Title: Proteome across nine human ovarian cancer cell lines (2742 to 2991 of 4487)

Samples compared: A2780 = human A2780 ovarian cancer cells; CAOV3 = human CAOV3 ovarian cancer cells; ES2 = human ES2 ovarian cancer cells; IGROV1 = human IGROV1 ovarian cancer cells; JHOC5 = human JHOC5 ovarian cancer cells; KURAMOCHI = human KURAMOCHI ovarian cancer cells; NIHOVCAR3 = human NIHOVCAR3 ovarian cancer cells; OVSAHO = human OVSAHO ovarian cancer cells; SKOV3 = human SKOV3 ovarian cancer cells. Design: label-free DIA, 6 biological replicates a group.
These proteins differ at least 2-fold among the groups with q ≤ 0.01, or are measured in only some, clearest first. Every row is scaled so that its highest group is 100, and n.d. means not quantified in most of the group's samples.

Gene name	Protein	A2780	CAOV3	ES2	IGROV1	JHOC5	KURAMOCHI	NIHOVCAR3	OVSAHO	SKOV3
DCAF7	DDB1- and CUL4-associated factor 7	56	56	40	50	40	78	100	46	37
REPIN1	DNA-binding protein REPIN1	36	62	49	66	28	71	40	100	n.d.
BRD8	Bromodomain-containing protein 8	47	40	49	40	36	48	49	100	17
KNOP1	Lysine-rich nucleolar protein 1	58	n.d.	46	100	38	24	48	33	18
DNAJC5	DnaJ homolog subfamily C member 5	n.d.	100	48	28	34	73	59	60	53
IKBKB	Inhibitor of nuclear factor kappa-B kinase subunit beta	45	18	100	43	69	30	70	49	25
PIN1	Peptidyl-prolyl cis-trans isomerase NIMA-interacting 1	61	81	54	71	44	56	50	81	100
ARPC3	Actin-related protein 2/3 complex subunit 3	40	61	66	46	59	98	64	53	100
SSNA1	Microtubule nucleation factor SSNA1	22	n.d.	25	100	24	n.d.	44	19	34
WARS2	Tryptophan--tRNA ligase, mitochondrial	39	60	30	37	43	72	66	100	23
LIMD1	LIM domain-containing protein 1	68	n.d.	78	62	n.d.	49	46	100	22
PTPN14	Tyrosine-protein phosphatase non-receptor type 14	n.d.	n.d.	67	26	48	100	51	35	40
RRP1	Ribosomal RNA processing protein 1 homolog A	67	60	100	90	85	40	99	75	80
EPS8	Epidermal growth factor receptor kinase substrate 8	27	30	29	n.d.	88	n.d.	20	100	29
VPS26B	Vacuolar protein sorting-associated protein 26B	100	n.d.	22	95	42	71	29	39	94
CHMP5	Charged multivesicular body protein 5	55	45	75	52	40	63	93	51	100
UBE2Z	Ubiquitin-conjugating enzyme E2 Z	42	91	61	47	73	55	81	59	100
SUSD2	Sushi domain-containing protein 2	n.d.	29	n.d.	n.d.	n.d.	100	18	63	n.d.
SELENOF	Selenoprotein F	62	37	56	35	45	100	52	75	28
MRPL22	Large ribosomal subunit protein uL22m	73	69	67	63	83	79	64	100	44
SLC25A6	ADP/ATP translocase 3	78	100	74	58	55	46	48	67	68
STX4	Syntaxin-4	23	100	30	40	65	55	n.d.	49	62
NFS1	Cysteine desulfurase	47	32	33	42	48	54	34	100	40
DDX41	Probable ATP-dependent RNA helicase DDX41	96	91	47	76	74	35	65	100	56
TIA1/TIAL1	Cytotoxic granule associated RNA binding protein TIA1	100	82	75	69	50	65	81	81	85
COQ8B	Atypical kinase COQ8B, mitochondrial	53	30	n.d.	32	29	100	35	n.d.	21
TBCA	Tubulin-specific chaperone A	100	58	97	82	82	50	81	57	93
MRPS18B	Small ribosomal subunit protein mS40	78	48	84	79	100	74	76	78	38
NDUFS8	NADH dehydrogenase [ubiquinone] iron-sulfur protein 8, mitochondrial	100	56	65	53	87	30	68	87	77
ZNF512	Zinc finger protein 512	n.d.	55	47	61	27	47	59	100	46
SMARCC2	SWI/SNF complex subunit SMARCC2	43	83	50	52	67	78	54	100	75
ST13P5	Putative protein FAM10A5	53	100	46	72	87	54	33	41	66
OSBPL8	Oxysterol-binding protein-related protein 8	56	74	49	46	68	31	36	n.d.	100
PARP12	Protein mono-ADP-ribosyltransferase PARP12	n.d.	34	n.d.	12	28	100	n.d.	n.d.	28
GDAP2	Ganglioside-induced differentiation-associated protein 2	49	68	91	35	77	20	100	70	35
ADAM9	Disintegrin and metalloproteinase domain-containing protein 9	40	50	98	100	81	24	74	n.d.	98
PPP2R1B	Serine/threonine-protein phosphatase 2A 65 kDa regulatory subunit A beta isoform	45	30	62	51	63	31	96	100	50
CCZ1B/CCZ1	Vacuolar fusion protein CCZ1 homolog B	56	40	100	73	71	23	67	41	28
PPP3R1	Calcineurin subunit B type 1	n.d.	34	57	39	25	66	35	n.d.	100
RFT1	Man(5)GlcNAc(2)-PP-dolichol translocation protein RFT1	100	51	97	30	67	30	89	43	41
ELOC	Elongin-C	71	66	73	80	97	100	40	56	92
OCRL	Inositol polyphosphate 5-phosphatase OCRL	66	75	26	59	86	82	100	82	92
MRPL46	Large ribosomal subunit protein mL46	51	100	45	50	62	51	39	56	38
SIRT2	NAD-dependent protein deacetylase sirtuin-2	28	57	29	62	74	74	100	70	50
HSPA14	Heat shock 70 kDa protein 14	85	73	88	57	36	56	43	100	48
RCC1	Regulator of chromosome condensation	61	57	64	80	69	86	49	100	57
THOC3	THO complex subunit 3	52	100	66	46	49	56	62	66	35
AUP1	Lipid droplet-regulating VLDL assembly factor AUP1	71	100	56	64	89	37	81	61	67
KIF1A	Kinesin-like protein KIF1A	27	100	n.d.	20	n.d.	43	25	28	n.d.
RAD23B	UV excision repair protein RAD23 homolog B	71	100	60	61	47	62	70	46	74
TAOK3	Serine/threonine-protein kinase TAO3	94	54	91	100	27	n.d.	46	n.d.	44
CD74	HLA class II histocompatibility antigen gamma chain	n.d.	100	n.d.	n.d.	48	n.d.	28	n.d.	n.d.
ACAA2	3-ketoacyl-CoA thiolase, mitochondrial	52	96	n.d.	41	76	48	31	100	n.d.
USP7	Ubiquitin carboxyl-terminal hydrolase 7	89	49	83	100	93	75	66	61	90
AKAP13	A-kinase anchor protein 13	n.d.	63	33	44	100	69	63	21	57
ELAC2	Zinc phosphodiesterase ELAC protein 2	64	75	84	100	70	59	82	61	49
YTHDF1	YTH domain-containing family protein 1	56	93	52	66	95	73	36	100	54
LAMP1	Lysosome-associated membrane glycoprotein 1	62	100	42	51	88	47	42	76	75
PELP1	Proline-, glutamic acid- and leucine-rich protein 1	100	54	73	50	54	90	61	56	45
CD59	CD59 glycoprotein	27	24	89	18	54	100	36	45	53
TTYH3	Protein tweety homolog 3	n.d.	35	30	100	100	58	29	n.d.	n.d.
STRN4	Striatin-4	82	23	43	89	72	100	42	26	63
YIPF4	Protein YIPF4	28	100	28	32	25	45	48	59	71
DSP	Desmoplakin	43	37	32	35	37	77	100	31	49
TMEM11	Transmembrane protein 11, mitochondrial	64	47	30	47	42	77	100	49	25
UTP14A	U3 small nucleolar RNA-associated protein 14 homolog A	98	41	99	100	82	38	83	86	65
KPNA4	Importin subunit alpha-3	30	38	71	32	49	41	100	61	58
MFSD10	Major facilitator superfamily domain-containing protein 10	n.d.	100	32	29	24	38	48	26	46
NLE1	Notchless protein homolog 1	61	40	82	82	100	37	54	46	61
EPHB4	Ephrin type-B receptor 4	38	51	n.d.	100	19	29	n.d.	38	n.d.
TMED5	Transmembrane emp24 domain-containing protein 5	52	100	72	58	83	81	49	31	34
CDH3	Cadherin-3	n.d.	100	n.d.	n.d.	n.d.	21	46	n.d.	n.d.
POLR2E	DNA-directed RNA polymerases I, II, and III subunit RPABC1	100	32	86	87	66	72	77	72	62
L1RE1	LINE-1 retrotransposable element ORF1 protein	n.d.	100	n.d.	23	n.d.	49	33	n.d.	72
ECT2	Protein ECT2	n.d.	100	67	75	96	19	72	71	64
TRNT1	CCA tRNA nucleotidyltransferase 1, mitochondrial	99	68	35	59	58	100	77	76	68
NDUFC2	NADH dehydrogenase [ubiquinone] 1 subunit C2	73	50	58	48	58	31	100	78	72
TBC1D13	TBC1 domain family member 13	60	34	92	67	69	78	39	53	100
ATAD3A	ATPase family AAA domain-containing protein 3A	47	60	51	44	61	100	55	76	55
TMEM237	Transmembrane protein 237	57	100	45	20	14	n.d.	30	n.d.	35
SUGP1	SURP and G-patch domain-containing protein 1	100	73	80	75	34	31	85	97	69
CHD3/CHD4	Chromodomain-helicase-DNA-binding protein 3	98	65	85	96	46	87	96	100	79
NAV1	Neuron navigator 1	n.d.	n.d.	95	26	41	100	n.d.	n.d.	89
NUDCD3	NudC domain-containing protein 3	60	72	100	70	55	44	57	37	41
CCDC43	Coiled-coil domain-containing protein 43	66	87	31	44	92	54	82	n.d.	100
VPS28	Vacuolar protein sorting-associated protein 28 homolog	26	53	55	52	61	65	56	42	100
SPRYD4	SPRY domain-containing protein 4	37	100	40	80	53	94	35	63	44
CKS1B	Cyclin-dependent kinases regulatory subunit 1	100	37	81	62	33	54	51	59	25
NFIX	Nuclear factor 1 X-type	17	n.d.	n.d.	n.d.	n.d.	n.d.	n.d.	100	23
RRP7A	Ribosomal RNA-processing protein 7 homolog A	99	22	100	67	66	40	93	91	57
IRGQ	Immunity-related GTPase family Q protein	35	62	28	79	49	100	37	43	54
DDR2	Discoidin domain-containing receptor 2	100	n.d.	28	n.d.	n.d.	n.d.	n.d.	n.d.	n.d.
TMEM120A	Transmembrane protein 120A	22	28	n.d.	22	n.d.	56	n.d.	100	n.d.
AIG1	Androgen-induced gene 1 protein	n.d.	62	32	32	40	36	53	28	100
ATL2	Atlastin-2	76	100	26	62	40	57	74	31	50
NECAP1	Adaptin ear-binding coat-associated protein 1	65	100	89	56	98	38	45	23	n.d.
PAPSS2	Bifunctional 3'-phosphoadenosine 5'-phosphosulfate synthase 2	68	89	100	63	60	32	n.d.	20	83
AKT2	RAC-beta serine/threonine-protein kinase	15	20	24	28	22	35	100	17	22
CCDC9B	Coiled-coil domain-containing protein 9B	n.d.	n.d.	83	n.d.	25	45	34	58	100
REXO4	RNA exonuclease 4	72	56	100	55	58	51	87	53	25
TRAFD1	TRAF-type zinc finger domain-containing protein 1	65	50	28	85	60	49	100	33	90
XRCC1	DNA repair protein XRCC1	82	68	41	85	68	100	56	59	71
NF1	Neurofibromin	39	n.d.	41	59	51	36	100	47	52
TFG	Protein TFG	35	100	42	52	59	88	81	44	46
ABHD12	Lysophosphatidylserine lipase ABHD12	69	87	59	49	78	61	40	100	86
POLD3	DNA polymerase delta subunit 3	100	50	70	67	62	41	48	43	36
NT5C	5'(3')-deoxyribonucleotidase, cytosolic type	67	51	94	76	n.d.	78	46	100	30
PPP1R7	Protein phosphatase 1 regulatory subunit 7	62	75	52	52	70	80	50	56	100
RAD21	Double-strand-break repair protein rad21 homolog	69	88	75	64	48	65	100	55	81
CHAMP1	Chromosome alignment-maintaining phosphoprotein 1	100	45	57	87	41	69	43	73	54
ITPK1	Inositol-tetrakisphosphate 1-kinase	33	100	15	78	39	37	n.d.	48	88
MMS19	MMS19 nucleotide excision repair protein homolog	100	92	88	90	61	56	87	70	44
HERC2	E3 ubiquitin-protein ligase HERC2	39	100	39	36	20	43	41	30	n.d.
SEC14L2	SEC14-like protein 2	n.d.	n.d.	51	23	91	52	28	34	100
GINS2	DNA replication complex GINS protein PSF2	67	38	60	100	74	n.d.	n.d.	n.d.	47
USE1	Vesicle transport protein USE1	25	100	43	45	65	63	24	90	41
ARHGEF16	Rho guanine nucleotide exchange factor 16	n.d.	45	n.d.	21	n.d.	22	100	35	n.d.
AFG2B	ATPase family gene 2 protein homolog B	57	21	100	59	38	27	86	56	n.d.
CLIC3	Chloride intracellular channel protein 3	n.d.	36	n.d.	n.d.	n.d.	n.d.	n.d.	20	100
MALT1	Mucosa-associated lymphoid tissue lymphoma translocation protein 1	19	41	36	41	100	38	30	28	48
MT-CO2	Cytochrome c oxidase subunit 2	86	44	51	62	92	100	40	51	49
AGFG1	Arf-GAP domain and FG repeat-containing protein 1	61	87	61	54	68	51	60	49	100
DCTN3	Dynactin subunit 3	41	72	65	53	51	66	83	81	100
TSPAN6	Tetraspanin-6	100	52	n.d.	26	21	n.d.	48	n.d.	n.d.
RPS6KA3	Ribosomal protein S6 kinase alpha-3	100	52	45	59	74	42	36	77	64
UBR5	E3 ubiquitin-protein ligase UBR5	89	40	100	88	63	60	69	48	60
SRXN1	Sulfiredoxin-1	23	40	45	59	100	n.d.	28	41	44
RPS19BP1	Active regulator of SIRT1	100	54	87	92	46	37	82	52	50
USP3	Ubiquitin carboxyl-terminal hydrolase 3	57	n.d.	82	95	42	n.d.	100	n.d.	18
SLC35A4	SLC35A4 upstream open reading frame protein	64	86	48	35	59	73	60	100	65
LENG1	Leukocyte receptor cluster member 1	14	20	n.d.	18	27	n.d.	100	n.d.	n.d.
TBCC	Tubulin-specific chaperone C	70	100	60	41	55	60	65	82	70
RAB4A	Ras-related protein Rab-4A	58	94	39	n.d.	41	74	53	100	49
RPA2	Replication protein A 32 kDa subunit	79	54	53	62	47	100	39	52	43
VIRMA	Protein virilizer homolog	30	n.d.	69	28	32	15	24	100	n.d.
FAM98A	Protein FAM98A	37	67	100	83	96	87	68	66	61
DIDO1	Death-inducer obliterator 1	52	53	62	100	44	61	56	83	53
PARL	Presenilin-associated rhomboid-like protein, mitochondrial	33	70	42	33	36	31	100	73	n.d.
NOL10	Nucleolar protein 10	92	70	92	100	86	38	81	81	50
HABP4	Intracellular hyaluronan-binding protein 4	36	n.d.	n.d.	22	35	n.d.	n.d.	n.d.	100
NUP160	Nuclear pore complex protein Nup160	66	68	56	81	47	73	100	70	62
SOAT1	Sterol O-acyltransferase 1	55	24	61	55	100	n.d.	n.d.	n.d.	42
MAP2K6	Dual specificity mitogen-activated protein kinase kinase 6	79	42	n.d.	100	n.d.	63	61	n.d.	n.d.
MFSD3	Major facilitator superfamily domain-containing protein 3	36	23	12	n.d.	15	53	n.d.	100	n.d.
NOC4L	Nucleolar complex protein 4 homolog	80	66	100	78	58	24	45	51	34
AAK1	AP2-associated protein kinase 1	40	80	68	35	53	100	42	72	82
CTNNBL1	Beta-catenin-like protein 1	70	49	73	54	90	42	62	100	59
PPM1G	Protein phosphatase 1G	100	80	89	94	70	49	69	78	73
SEMA7A	Semaphorin-7A	n.d.	n.d.	100	n.d.	n.d.	n.d.	n.d.	19	n.d.
POFUT1	GDP-fucose protein O-fucosyltransferase 1	44	38	54	34	65	100	35	89	35
SPTBN2	Spectrin beta chain, non-erythrocytic 2	42	50	35	35	n.d.	41	100	66	13
STAT6	Signal transducer and activator of transcription 6	64	n.d.	54	74	100	32	n.d.	n.d.	91
ALKBH5	RNA demethylase ALKBH5	99	48	78	100	32	74	73	51	43
CNOT9	CCR4-NOT transcription complex subunit 9	100	50	51	54	54	39	58	51	64
NRBP1	Nuclear receptor-binding protein	34	60	54	43	64	47	46	39	100
RPL9	Large ribosomal subunit protein uL6	75	38	100	86	80	72	70	71	68
SHOC2	Leucine-rich repeat protein SHOC-2	53	47	62	84	36	45	100	76	97
MYL6B	Myosin light chain 6B	56	100	48	33	49	89	45	91	83
TMTC3	Protein O-mannosyl-transferase TMTC3	36	67	48	80	60	25	95	40	100
LLGL2	LLGL scribble cell polarity complex component 2	n.d.	100	n.d.	47	n.d.	n.d.	53	49	17
FAM91A1	Protein FAM91A1	44	56	87	50	100	79	65	77	55
ATP6V1E1	V-type proton ATPase subunit E 1	49	100	44	55	78	59	67	37	58
ASAP1	Arf-GAP with SH3 domain, ANK repeat and PH domain-containing protein 1	38	30	94	22	44	100	34	29	34
ARMC8	Armadillo repeat-containing protein 8	47	100	43	39	53	61	61	38	59
ALDH1L1/ALDH1L2	Cytosolic 10-formyltetrahydrofolate dehydrogenase	100	31	n.d.	n.d.	n.d.	n.d.	n.d.	n.d.	n.d.
DST	Dystonin	68	47	100	17	47	53	40	n.d.	78
CEMIP2	Cell surface hyaluronidase CEMIP2	84	n.d.	33	47	85	100	85	30	76
NUCKS1	Nuclear ubiquitous casein and cyclin-dependent kinase substrate 1	100	21	22	46	25	92	42	67	35
UPF2	Regulator of nonsense transcripts 2	54	100	56	32	32	57	76	91	77
TSPO	Translocator protein	26	n.d.	26	32	45	100	n.d.	57	n.d.
AVEN	Cell death regulator Aven	51	n.d.	93	41	20	56	100	44	48
CIAO2A	Cytosolic iron-sulfur assembly component 2A	78	100	79	37	94	30	83	60	68
DDX23	Probable ATP-dependent RNA helicase DDX23	100	81	46	93	69	58	73	63	60
PHLDB1	Pleckstrin homology-like domain family B member 1	60	33	n.d.	56	45	97	n.d.	51	100
GPR39	G-protein coupled receptor 39	n.d.	34	100	21	64	n.d.	n.d.	n.d.	51
PANK2	Pantothenate kinase 2, mitochondrial	41	63	54	35	100	20	n.d.	40	92
SCO2	Protein SCO2 homolog, mitochondrial	54	46	26	32	100	34	17	33	34
EXOC1	Exocyst complex component 1	36	76	77	47	57	80	100	71	71
NDUFB9	NADH dehydrogenase [ubiquinone] 1 beta subcomplex subunit 9	68	39	58	46	74	45	38	100	50
MORF4L1	Mortality factor 4-like protein 1	51	100	46	56	43	44	30	41	40
RPTOR	Regulatory-associated protein of mTOR	58	88	55	34	56	33	66	100	43
ATR	Serine/threonine-protein kinase ATR	47	n.d.	73	39	44	n.d.	100	50	15
GTF3C1	General transcription factor 3C polypeptide 1	85	57	52	100	45	64	72	65	55
PNISR	Arginine/serine-rich protein PNISR	100	n.d.	55	19	29	n.d.	23	40	27
WBP11	WW domain-binding protein 11	100	73	100	83	94	44	75	66	46
SSBP3	Single-stranded DNA-binding protein 3	61	n.d.	28	26	n.d.	57	n.d.	100	n.d.
COX6C	Cytochrome c oxidase subunit 6C	81	25	60	67	100	92	45	46	50
NUP35	Nucleoporin NUP35	99	67	90	100	59	86	58	64	49
NDUFV1	NADH dehydrogenase [ubiquinone] flavoprotein 1, mitochondrial	100	69	61	72	84	50	73	89	70
WASHC1/WASH6P	WASH complex subunit 1	65	35	75	33	100	32	34	57	69
IGBP1	Immunoglobulin-binding protein 1	40	82	76	41	100	46	65	76	67
GSTZ1	Maleylacetoacetate isomerase	54	100	n.d.	29	28	95	53	36	56
HIKESHI	Protein Hikeshi	79	78	53	49	59	65	42	100	86
PDXP	Chronophin	87	100	69	84	66	85	37	83	90
IPO13	Importin-13	n.d.	23	27	n.d.	100	29	29	19	66
SYNCRIP	Heterogeneous nuclear ribonucleoprotein Q	68	76	100	82	66	63	77	50	67
RPS15A	Small ribosomal subunit protein uS8	89	44	100	82	91	70	80	79	57
CLYBL	Citramalyl-CoA lyase, mitochondrial	16	n.d.	n.d.	88	n.d.	100	n.d.	67	89
NMI	N-myc-interactor	71	95	49	41	100	38	50	45	61
REL	Proto-oncogene c-Rel	n.d.	70	n.d.	97	21	100	21	74	52
PTPRS	Receptor-type tyrosine-protein phosphatase S	100	33	n.d.	56	n.d.	74	n.d.	39	31
DNAJB12	DnaJ homolog subfamily B member 12	55	85	69	51	38	33	100	96	74
DHX29	ATP-dependent RNA helicase DHX29	79	58	95	93	51	32	62	100	65
H2BC1	Histone H2B type 1-A	90	53	84	100	46	62	73	85	70
PSMD14	26S proteasome non-ATPase regulatory subunit 14	83	69	81	73	92	48	67	52	100
PISD	Phosphatidylserine decarboxylase proenzyme, mitochondrial	17	34	17	n.d.	100	n.d.	17	28	17
LAMC2	Laminin subunit gamma-2	n.d.	100	n.d.	11	61	6	7	8	10
HSPA12A	Heat shock 70 kDa protein 12A	n.d.	n.d.	n.d.	100	26	20	n.d.	37	54
PTP4A2/PTP4A1	Protein tyrosine phosphatase type IVA 2	79	95	n.d.	23	93	51	77	100	75
PARP14	Protein mono-ADP-ribosyltransferase PARP14	82	47	62	65	46	75	100	37	24
HSDL1	Inactive hydroxysteroid dehydrogenase-like protein 1	50	42	93	66	100	98	37	62	95
PARN	Poly(A)-specific ribonuclease PARN	72	38	96	100	72	53	56	70	55
B3GLCT	Beta-1,3-glucosyltransferase	64	25	n.d.	n.d.	35	100	n.d.	n.d.	58
TMEM214	Transmembrane protein 214	87	66	100	79	65	67	39	72	65
ELMOD2	ELMO domain-containing protein 2	55	46	42	51	30	42	100	60	47
FASTKD2	FAST kinase domain-containing protein 2, mitochondrial	52	34	100	58	79	50	60	56	38
FGD4	FYVE, RhoGEF and PH domain-containing protein 4	n.d.	28	n.d.	100	37	18	32	25	37
DDRGK1	DDRGK domain-containing protein 1	29	41	45	42	51	43	36	52	100
SLC1A3	Excitatory amino acid transporter 1	n.d.	n.d.	n.d.	21	n.d.	100	n.d.	72	n.d.
TBC1D17	TBC1 domain family member 17	35	34	26	55	47	60	48	23	100
MAGED1	Melanoma-associated antigen D1	29	31	66	62	36	89	47	100	75
KDELR1	ER lumen protein-retaining receptor 1	15	19	18	36	31	100	n.d.	27	32
RIOK2	Serine/threonine-protein kinase RIO2	71	22	100	68	41	n.d.	59	44	59
USP15	Ubiquitin carboxyl-terminal hydrolase 15	57	46	91	79	100	47	60	48	88
MIA3	Transport and Golgi organization protein 1 homolog	100	54	44	87	50	93	61	89	67
CPSF2	Cleavage and polyadenylation specificity factor subunit 2	72	50	71	86	66	45	100	52	62
PPIH	Peptidyl-prolyl cis-trans isomerase H	50	100	62	71	47	78	77	70	56
DOHH	Deoxyhypusine hydroxylase	97	63	68	73	100	68	63	37	91
PRPF19	Pre-mRNA-processing factor 19	59	67	89	86	75	49	86	100	62
TOMM40	Mitochondrial import receptor subunit TOM40 homolog	65	48	41	67	56	100	37	55	56
APOE	Apolipoprotein E	58	100	n.d.	n.d.	29	91	44	59	34
SMARCB1	SWI/SNF-related matrix-associated actin-dependent regulator of chromatin subfamily B member 1	51	68	91	72	74	100	91	93	44
WDR45B	WD repeat domain phosphoinositide-interacting protein 3	n.d.	41	49	43	100	35	22	28	65
TSPYL1	Testis-specific Y-encoded-like protein 1	n.d.	n.d.	100	29	58	n.d.	48	n.d.	n.d.
PARP10	Protein mono-ADP-ribosyltransferase PARP10	22	45	n.d.	31	49	100	n.d.	33	20
TIMM13	Mitochondrial import inner membrane translocase subunit Tim13	67	59	37	100	72	63	86	83	49
RFK	Riboflavin kinase	n.d.	n.d.	n.d.	28	100	n.d.	22	n.d.	46
PPM1F	Protein phosphatase 1F	59	100	83	42	67	58	41	57	75
FBXW9	F-box/WD repeat-containing protein 9	n.d.	40	n.d.	19	n.d.	34	35	100	39
MTSS2	Protein MTSS 2	12	17	100	37	63	38	39	44	43
MRPL49	Large ribosomal subunit protein mL49	70	70	73	72	89	80	68	100	46
COA6	Cytochrome c oxidase assembly factor 6 homolog	87	73	64	59	62	100	74	65	37
MIDEAS	Mitotic deacetylase-associated SANT domain protein	50	41	25	21	38	76	100	50	62
ITSN1	Intersectin-1	53	43	28	30	15	100	68	51	52
MKRN2	E3 ubiquitin-protein ligase makorin-2	n.d.	21	38	32	100	26	27	n.d.	49
IER3IP1	Immediate early response 3-interacting protein 1	73	68	49	41	62	31	52	100	58
LEMD3	Inner nuclear membrane protein Man1	87	29	63	87	59	52	100	66	64
PRPF40A	Pre-mRNA-processing factor 40 homolog A	100	68	74	86	74	72	63	47	82
PPIL4	Peptidyl-prolyl cis-trans isomerase-like 4	58	46	94	94	100	56	52	46	58
ALG8	Dolichyl pyrophosphate Glc1Man9GlcNAc2 alpha-1,3-glucosyltransferase	32	31	n.d.	14	25	20	100	45	19